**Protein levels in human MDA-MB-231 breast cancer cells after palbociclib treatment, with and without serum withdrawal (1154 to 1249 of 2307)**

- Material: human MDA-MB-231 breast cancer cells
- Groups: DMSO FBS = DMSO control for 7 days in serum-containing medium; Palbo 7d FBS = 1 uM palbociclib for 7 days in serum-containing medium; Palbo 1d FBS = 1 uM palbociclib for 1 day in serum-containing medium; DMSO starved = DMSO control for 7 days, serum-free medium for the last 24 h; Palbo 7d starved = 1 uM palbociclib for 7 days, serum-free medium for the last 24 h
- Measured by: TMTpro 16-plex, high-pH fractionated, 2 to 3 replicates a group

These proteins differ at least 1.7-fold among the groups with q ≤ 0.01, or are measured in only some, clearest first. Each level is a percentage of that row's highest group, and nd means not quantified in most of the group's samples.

- Very-long-chain 3-oxoacyl-CoA reductase (HSD17B12)  DMSO FBS = 45, Palbo 7d FBS = 100, Palbo 1d FBS = 50, DMSO starved = 44, Palbo 7d starved = 92
- Kinesin-like protein KIF14 (KIF14)  DMSO FBS = 100, Palbo 7d FBS = 56, Palbo 1d FBS = 61, DMSO starved = 91, Palbo 7d starved = 50
- Glutaredoxin-1 (GLRX)  DMSO FBS = 48, Palbo 7d FBS = 86, Palbo 1d FBS = 62, DMSO starved = 59, Palbo 7d starved = 100
- Katanin p60 ATPase-containing subunit A1 (KATNA1)  DMSO FBS = 100, Palbo 7d FBS = 51, Palbo 1d FBS = 94, DMSO starved = 92, Palbo 7d starved = 53
- RNA-binding protein FUS (FUS)  DMSO FBS = 100, Palbo 7d FBS = 40, Palbo 1d FBS = 89, DMSO starved = 92, Palbo 7d starved = 49
- Mitotic spindle assembly checkpoint protein MAD2B (MAD2L2)  DMSO FBS = 100, Palbo 7d FBS = 47, Palbo 1d FBS = 72, DMSO starved = 97, Palbo 7d starved = 48
- SWI/SNF-related matrix-associated actin-dependent regulator of chromatin subfamily A member 4 (SMARCA4)  DMSO FBS = 100, Palbo 7d FBS = 53, Palbo 1d FBS = 84, DMSO starved = 88, Palbo 7d starved = 50
- Integrin alpha-V (ITGAV)  DMSO FBS = 55, Palbo 7d FBS = 100, Palbo 1d FBS = 47, DMSO starved = 66, Palbo 7d starved = 86
- U3 small nucleolar RNA-associated protein 25 homolog (UTP25)  DMSO FBS = 100, Palbo 7d FBS = 50, Palbo 1d FBS = 97, DMSO starved = 88, Palbo 7d starved = 57
- Splicing factor, suppressor of white-apricot homolog (SFSWAP)  DMSO FBS = 100, Palbo 7d FBS = 51, Palbo 1d FBS = 94, DMSO starved = 96, Palbo 7d starved = 53
- C-Jun-amino-terminal kinase-interacting protein 3 (MAPK8IP3)  DMSO FBS = 52, Palbo 7d FBS = 93, Palbo 1d FBS = 46, DMSO starved = 54, Palbo 7d starved = 100
- LIM and calponin homology domains-containing protein 1 (LIMCH1)  DMSO FBS = 55, Palbo 7d FBS = 93, Palbo 1d FBS = 76, DMSO starved = 50, Palbo 7d starved = 100
- Cytoplasmic polyadenylation element-binding protein 2 (CPEB2)  DMSO FBS = 42, Palbo 7d FBS = 100, Palbo 1d FBS = 51, DMSO starved = 48, Palbo 7d starved = 94
- Serine/threonine-protein phosphatase 2A 56 kDa regulatory subunit beta isoform (PPP2R5B)  DMSO FBS = 49, Palbo 7d FBS = 96, Palbo 1d FBS = 68, DMSO starved = 56, Palbo 7d starved = 100
- Coiled-coil domain-containing protein 97 (CCDC97)  DMSO FBS = 96, Palbo 7d FBS = 45, Palbo 1d FBS = 97, DMSO starved = 100, Palbo 7d starved = 57
- Cytochrome P450 1A1 (CYP1A1)  DMSO FBS = 50, Palbo 7d FBS = 47, Palbo 1d FBS = 45, DMSO starved = 78, Palbo 7d starved = 100
- WD40 repeat-containing protein SMU1 (SMU1)  DMSO FBS = 100, Palbo 7d FBS = 51, Palbo 1d FBS = 89, DMSO starved = 95, Palbo 7d starved = 55
- Protein transport protein Sec31A (SEC31A)  DMSO FBS = 51, Palbo 7d FBS = 89, Palbo 1d FBS = 59, DMSO starved = 51, Palbo 7d starved = 100
- Histone-binding protein RBBP4 (RBBP4)  DMSO FBS = 100, Palbo 7d FBS = 40, Palbo 1d FBS = 82, DMSO starved = 93, Palbo 7d starved = 42
- ATP-binding cassette sub-family F member 2 (ABCF2)  DMSO FBS = 92, Palbo 7d FBS = 46, Palbo 1d FBS = 100, DMSO starved = 67, Palbo 7d starved = 46
- GMP synthase [glutamine-hydrolyzing] (GMPS)  DMSO FBS = 100, Palbo 7d FBS = 49, Palbo 1d FBS = 79, DMSO starved = 87, Palbo 7d starved = 50
- Peroxisomal bifunctional enzyme (EHHADH)  DMSO FBS = 51, Palbo 7d FBS = 97, Palbo 1d FBS = 56, DMSO starved = 58, Palbo 7d starved = 100
- PSME3-interacting protein (PSME3IP1)  DMSO FBS = 100, Palbo 7d FBS = 51, Palbo 1d FBS = 92, DMSO starved = 95, Palbo 7d starved = 53
- RNA-binding protein 34 (RBM34)  DMSO FBS = 100, Palbo 7d FBS = 52, Palbo 1d FBS = 93, DMSO starved = 92, Palbo 7d starved = 51
- Src substrate cortactin (CTTN)  DMSO FBS = 53, Palbo 7d FBS = 97, Palbo 1d FBS = 55, DMSO starved = 50, Palbo 7d starved = 100
- Protein FAM83D (FAM83D)  DMSO FBS = 100, Palbo 7d FBS = 43, Palbo 1d FBS = 43, DMSO starved = 86, Palbo 7d starved = 46
- mRNA-decapping enzyme 1A (DCP1A)  DMSO FBS = 97, Palbo 7d FBS = 50, Palbo 1d FBS = 100, DMSO starved = 91, Palbo 7d starved = 52
- Microsomal glutathione S-transferase 1 (MGST1)  DMSO FBS = 51, Palbo 7d FBS = 100, Palbo 1d FBS = 52, DMSO starved = 56, Palbo 7d starved = 98
- Heterogeneous nuclear ribonucleoprotein A3 (HNRNPA3)  DMSO FBS = 100, Palbo 7d FBS = 49, Palbo 1d FBS = 89, DMSO starved = 90, Palbo 7d starved = 52
- Chloride intracellular channel protein 6 (CLIC6)  DMSO FBS = 51, Palbo 7d FBS = 98, Palbo 1d FBS = 61, DMSO starved = 56, Palbo 7d starved = 100
- Phosphatidylinositol 3,4,5-trisphosphate 5-phosphatase 2 (INPPL1)  DMSO FBS = 51, Palbo 7d FBS = 95, Palbo 1d FBS = 59, DMSO starved = 56, Palbo 7d starved = 100
- Interferon-induced protein 44 (IFI44)  DMSO FBS = 73, Palbo 7d FBS = 43, Palbo 1d FBS = 79, DMSO starved = 100, Palbo 7d starved = 48
- pre-rRNA 2'-O-ribose RNA methyltransferase FTSJ3 (FTSJ3)  DMSO FBS = 98, Palbo 7d FBS = 49, Palbo 1d FBS = 100, DMSO starved = 83, Palbo 7d starved = 49
- Glycerol-3-phosphate acyltransferase 3 (GPAT3)  DMSO FBS = 100, Palbo 7d FBS = 49, Palbo 1d FBS = 97, DMSO starved = 81, Palbo 7d starved = 49
- Epidermal growth factor receptor kinase substrate 8-like protein 2 (EPS8L2)  DMSO FBS = 48, Palbo 7d FBS = 98, Palbo 1d FBS = 58, DMSO starved = 52, Palbo 7d starved = 100
- Protein jagged-1 (JAG1)  DMSO FBS = 49, Palbo 7d FBS = 100, Palbo 1d FBS = 49, DMSO starved = 58, Palbo 7d starved = 63
- Leukocyte receptor cluster member 1 (LENG1)  DMSO FBS = 100, Palbo 7d FBS = 45, Palbo 1d FBS = 76, DMSO starved = 100, Palbo 7d starved = 56
- PHD finger protein 10 (PHF10)  DMSO FBS = 89, Palbo 7d FBS = 47, Palbo 1d FBS = 69, DMSO starved = 100, Palbo 7d starved = 47
- Peptidyl-prolyl cis-trans isomerase FKBP9 (FKBP9)  DMSO FBS = 43, Palbo 7d FBS = 94, Palbo 1d FBS = 46, DMSO starved = 46, Palbo 7d starved = 100
- Target of EGR1 protein 1 (TOE1)  DMSO FBS = 100, Palbo 7d FBS = 50, Palbo 1d FBS = 86, DMSO starved = 96, Palbo 7d starved = 55
- Ubiquitin-conjugating enzyme E2 E3 (UBE2E3)  DMSO FBS = 95, Palbo 7d FBS = 49, Palbo 1d FBS = 79, DMSO starved = 100, Palbo 7d starved = 55
- Exosome complex component RRP46 (EXOSC5)  DMSO FBS = 100, Palbo 7d FBS = 51, Palbo 1d FBS = 90, DMSO starved = 92, Palbo 7d starved = 53
- D-glutamate cyclase, mitochondrial (DGLUCY)  DMSO FBS = 48, Palbo 7d FBS = 100, Palbo 1d FBS = 50, DMSO starved = 56, Palbo 7d starved = 100
- Transcriptional repressor p66-alpha (GATAD2A)  DMSO FBS = 100, Palbo 7d FBS = 54, Palbo 1d FBS = 84, DMSO starved = 88, Palbo 7d starved = 51
- Glia maturation factor gamma (GMFG)  DMSO FBS = 75, Palbo 7d FBS = 48, Palbo 1d FBS = 71, DMSO starved = 100, Palbo 7d starved = 54
- E3 ubiquitin-protein ligase CHIP (STUB1)  DMSO FBS = 51, Palbo 7d FBS = 100, Palbo 1d FBS = 59, DMSO starved = 50, Palbo 7d starved = 95
- Nuclear valosin-containing protein-like (NVL)  DMSO FBS = 100, Palbo 7d FBS = 53, Palbo 1d FBS = 93, DMSO starved = 93, Palbo 7d starved = 51
- Pre-mRNA-splicing factor SPF27 (BCAS2)  DMSO FBS = 100, Palbo 7d FBS = 47, Palbo 1d FBS = 82, DMSO starved = 87, Palbo 7d starved = 47
- Upstream stimulatory factor 2 (USF2)  DMSO FBS = 95, Palbo 7d FBS = 47, Palbo 1d FBS = 86, DMSO starved = 100, Palbo 7d starved = 49
- Guanine nucleotide-binding protein-like 3 (GNL3)  DMSO FBS = 100, Palbo 7d FBS = 48, Palbo 1d FBS = 94, DMSO starved = 77, Palbo 7d starved = 49
- Transcription initiation factor IIA subunit 1 (GTF2A1)  DMSO FBS = 100, Palbo 7d FBS = 49, Palbo 1d FBS = 87, DMSO starved = 95, Palbo 7d starved = 53
- Phosphoprotein associated with glycosphingolipid-enriched microdomains 1 (PAG1)  DMSO FBS = 54, Palbo 7d FBS = 100, Palbo 1d FBS = 46, DMSO starved = 53, Palbo 7d starved = 75
- Extracellular superoxide dismutase [Cu-Zn] (SOD3)  DMSO FBS = 44, Palbo 7d FBS = 92, Palbo 1d FBS = 44, DMSO starved = 59, Palbo 7d starved = 100
- F-box/LRR-repeat protein 8 (FBXL8)  DMSO FBS = 46, Palbo 7d FBS = 90, Palbo 1d FBS = 58, DMSO starved = 57, Palbo 7d starved = 100
- Probable ATP-dependent RNA helicase DDX46 (DDX46)  DMSO FBS = 100, Palbo 7d FBS = 51, Palbo 1d FBS = 86, DMSO starved = 97, Palbo 7d starved = 53
- Trophoblast glycoprotein (TPBG)  DMSO FBS = 50, Palbo 7d FBS = 100, Palbo 1d FBS = 50, DMSO starved = 59, Palbo 7d starved = 83
- Ribosomal RNA processing protein 1 homolog B (RRP1B)  DMSO FBS = 100, Palbo 7d FBS = 50, Palbo 1d FBS = 100, DMSO starved = 85, Palbo 7d starved = 50
- Ribosomal RNA processing protein 36 homolog (RRP36)  DMSO FBS = 100, Palbo 7d FBS = 49, Palbo 1d FBS = 86, DMSO starved = 99, Palbo 7d starved = 50
- DnaJ homolog subfamily C member 17 (DNAJC17)  DMSO FBS = 97, Palbo 7d FBS = 44, Palbo 1d FBS = 84, DMSO starved = 100, Palbo 7d starved = 49
- Transcription factor JunB (JUNB)  DMSO FBS = 100, Palbo 7d FBS = 51, Palbo 1d FBS = 61, DMSO starved = 90, Palbo 7d starved = 45
- Multifunctional methyltransferase subunit TRM112-like protein (TRMT112)  DMSO FBS = 100, Palbo 7d FBS = 46, Palbo 1d FBS = 93, DMSO starved = 85, Palbo 7d starved = 51
- Peptidyl-prolyl cis-trans isomerase C (PPIC)  DMSO FBS = 52, Palbo 7d FBS = 100, Palbo 1d FBS = 55, DMSO starved = 53, Palbo 7d starved = 97
- Keratin, type II cytoskeletal 7 (KRT7)  DMSO FBS = 33, Palbo 7d FBS = 100, Palbo 1d FBS = 38, DMSO starved = 37, Palbo 7d starved = 92
- Pre-mRNA-splicing factor ATP-dependent RNA helicase PRP16 (DHX38)  DMSO FBS = 96, Palbo 7d FBS = 51, Palbo 1d FBS = 96, DMSO starved = 100, Palbo 7d starved = 56
- Beta-hexosaminidase subunit beta (HEXB)  DMSO FBS = 51, Palbo 7d FBS = 77, Palbo 1d FBS = 52, DMSO starved = 54, Palbo 7d starved = 100
- Lysosomal phospholipase A and acyltransferase (PLA2G15)  DMSO FBS = 51, Palbo 7d FBS = 87, Palbo 1d FBS = 61, DMSO starved = 51, Palbo 7d starved = 100
- Bromodomain-containing protein 3 (BRD3)  DMSO FBS = 96, Palbo 7d FBS = 50, Palbo 1d FBS = 79, DMSO starved = 100, Palbo 7d starved = 51
- DNA-3-methyladenine glycosylase (MPG)  DMSO FBS = 83, Palbo 7d FBS = 51, Palbo 1d FBS = 100, DMSO starved = 97, Palbo 7d starved = 52
- Splicing factor 3A subunit 1 (SF3A1)  DMSO FBS = 100, Palbo 7d FBS = 49, Palbo 1d FBS = 90, DMSO starved = 95, Palbo 7d starved = 52
- Inositol 1,4,5-trisphosphate-gated calcium channel ITPR3 (ITPR3)  DMSO FBS = 53, Palbo 7d FBS = 100, Palbo 1d FBS = 51, DMSO starved = 56, Palbo 7d starved = 94
- Protein polybromo-1 (PBRM1)  DMSO FBS = 100, Palbo 7d FBS = 53, Palbo 1d FBS = 79, DMSO starved = 97, Palbo 7d starved = 52
- Carbohydrate sulfotransferase 3 (CHST3)  DMSO FBS = 58, Palbo 7d FBS = 100, Palbo 1d FBS = 55, DMSO starved = 47, Palbo 7d starved = 74
- Histone acetyltransferase KAT8 (KAT8)  DMSO FBS = 99, Palbo 7d FBS = 45, Palbo 1d FBS = 91, DMSO starved = 100, Palbo 7d starved = 51
- Nuclear receptor coactivator 6 (NCOA6)  DMSO FBS = 100, Palbo 7d FBS = 55, Palbo 1d FBS = 92, DMSO starved = 97, Palbo 7d starved = 52
- DNA-directed RNA polymerase III subunit RPC3 (POLR3C)  DMSO FBS = 100, Palbo 7d FBS = 52, Palbo 1d FBS = 78, DMSO starved = 85, Palbo 7d starved = 50
- Flavin reductase (NADPH) (BLVRB)  DMSO FBS = 50, Palbo 7d FBS = 87, Palbo 1d FBS = 57, DMSO starved = 63, Palbo 7d starved = 100
- Lysine-specific demethylase PHF2 (PHF2)  DMSO FBS = 83, Palbo 7d FBS = 49, Palbo 1d FBS = 76, DMSO starved = 100, Palbo 7d starved = 50
- YY1-associated protein 1 (YY1AP1)  DMSO FBS = 100, Palbo 7d FBS = 48, Palbo 1d FBS = 65, DMSO starved = 88, Palbo 7d starved = 42
- Melanoma-associated antigen D1 (MAGED1)  DMSO FBS = 43, Palbo 7d FBS = 90, Palbo 1d FBS = 72, DMSO starved = 56, Palbo 7d starved = 100
- (Lyso)-N-acylphosphatidylethanolamine lipase (ABHD4)  DMSO FBS = 47, Palbo 7d FBS = 84, Palbo 1d FBS = 58, DMSO starved = 61, Palbo 7d starved = 100
- U3 small nucleolar ribonucleoprotein protein IMP3 (IMP3)  DMSO FBS = 100, Palbo 7d FBS = 51, Palbo 1d FBS = 92, DMSO starved = 84, Palbo 7d starved = 53
- Calpain-1 catalytic subunit (CAPN1)  DMSO FBS = 50, Palbo 7d FBS = 94, Palbo 1d FBS = 60, DMSO starved = 57, Palbo 7d starved = 100
- Membrane-associated tyrosine- and threonine-specific cdc2-inhibitory kinase (PKMYT1)  DMSO FBS = 100, Palbo 7d FBS = 44, Palbo 1d FBS = 39, DMSO starved = 79, Palbo 7d starved = 39
- Protein phosphatase 1 regulatory subunit 7 (PPP1R7)  DMSO FBS = 47, Palbo 7d FBS = 89, Palbo 1d FBS = 52, DMSO starved = 51, Palbo 7d starved = 100
- Pseudouridylate synthase RPUSD2 (RPUSD2)  DMSO FBS = 100, Palbo 7d FBS = 51, Palbo 1d FBS = 98, DMSO starved = 86, Palbo 7d starved = 55
- Quinone oxidoreductase PIG3 (TP53I3)  DMSO FBS = 50, Palbo 7d FBS = 87, Palbo 1d FBS = 64, DMSO starved = 63, Palbo 7d starved = 100
- Corepressor interacting with RBPJ 1 (CIR1)  DMSO FBS = 90, Palbo 7d FBS = 47, Palbo 1d FBS = 77, DMSO starved = 100, Palbo 7d starved = 53
- Glycerol kinase (GK)  DMSO FBS = 100, Palbo 7d FBS = 51, Palbo 1d FBS = 91, DMSO starved = 91, Palbo 7d starved = 46
- Microtubule-associated protein 1B (MAP1B)  DMSO FBS = 52, Palbo 7d FBS = 100, Palbo 1d FBS = 59, DMSO starved = 51, Palbo 7d starved = 86
- Ragulator complex protein LAMTOR3 (LAMTOR3)  DMSO FBS = 50, Palbo 7d FBS = 93, Palbo 1d FBS = 52, DMSO starved = 52, Palbo 7d starved = 100
- Myoferlin (MYOF)  DMSO FBS = 42, Palbo 7d FBS = 98, Palbo 1d FBS = 46, DMSO starved = 45, Palbo 7d starved = 100
- Nuclear factor NF-kappa-B p100 subunit (NFKB2)  DMSO FBS = 52, Palbo 7d FBS = 100, Palbo 1d FBS = 58, DMSO starved = 51, Palbo 7d starved = 91
- Cysteine-rich protein 2 (CRIP2)  DMSO FBS = 53, Palbo 7d FBS = 97, Palbo 1d FBS = 47, DMSO starved = 65, Palbo 7d starved = 100
- Zinc finger and BTB domain-containing protein 11 (ZBTB11)  DMSO FBS = 100, Palbo 7d FBS = 51, Palbo 1d FBS = 83, DMSO starved = 91, Palbo 7d starved = 52
- Inorganic pyrophosphatase 2, mitochondrial (PPA2)  DMSO FBS = 52, Palbo 7d FBS = 93, Palbo 1d FBS = 54, DMSO starved = 56, Palbo 7d starved = 100
- Mitogen-activated protein kinase 8 (MAPK8)  DMSO FBS = 100, Palbo 7d FBS = 53, Palbo 1d FBS = 96, DMSO starved = 82, Palbo 7d starved = 51